Total fatty acids in human MiaPaCa2 pancreatic cancer cells after SCD1 or FADS2 knockdown, in parental and gemcitabine-resistant cells

MiaPaCa2 pancreatic ductal adenocarcinoma cells, both parental and a gemcitabine-resistant population raised over about 12 weeks of escalating drug doses, were transfected with siRNA against SCD1, FADS2 or a non-targeting control. SCD1 is the Δ9 desaturase that turns palmitate and stearate into palmitoleate (16:1n-7) and oleate. FADS2 is a Δ6 desaturase that acts on polyunsaturated fatty acids and can also desaturate palmitate to 16:1n-10, an activity reported to be weak in this line. Lipids were extracted, hydrolysed to free fatty acids, and these were charge-tagged and measured by LC-MS against protein content.

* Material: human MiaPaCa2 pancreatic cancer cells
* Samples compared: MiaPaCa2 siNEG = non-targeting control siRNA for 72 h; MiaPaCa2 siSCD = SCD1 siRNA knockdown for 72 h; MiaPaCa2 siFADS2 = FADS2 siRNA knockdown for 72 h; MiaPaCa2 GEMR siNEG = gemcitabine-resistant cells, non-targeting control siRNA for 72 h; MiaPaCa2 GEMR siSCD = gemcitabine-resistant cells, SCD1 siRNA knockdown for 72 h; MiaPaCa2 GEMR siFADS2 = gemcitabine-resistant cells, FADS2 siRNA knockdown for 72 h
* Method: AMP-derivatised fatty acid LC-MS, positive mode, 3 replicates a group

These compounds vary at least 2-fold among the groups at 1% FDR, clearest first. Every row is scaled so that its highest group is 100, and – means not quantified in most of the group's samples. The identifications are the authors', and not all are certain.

| compound | MiaPaCa2 siNEG | MiaPaCa2 siSCD | MiaPaCa2 siFADS2 | MiaPaCa2 GEMR siNEG | MiaPaCa2 GEMR siSCD | MiaPaCa2 GEMR siFADS2 |
| --- | --- | --- | --- | --- | --- | --- |
| 20:0-AMP | 12 | 68 | 22 | 42 | 100 | 63 |
| 18:0-AMP | 21 | 94 | 32 | 42 | 100 | 56 |
| 20:5-AMP | 58 | 100 | 70 | 34 | 73 | 64 |
| 16:1-AMP | 80 | 42 | 100 | 45 | 37 | 55 |
| 20:3-AMP | 54 | 100 | 73 | 42 | 63 | 41 |

The saturated fatty acids stearate (18:0) and arachidate (20:0) are highest after SCD1 knockdown in both parental and resistant cells, while 16:1 is lower, which fits a block in Δ9 desaturation and a build-up of its substrates. The 16:1 row may combine positional isomers. The resistant cells are a separately derived population, so differences between parental and resistant groups reflect more than drug exposure alone.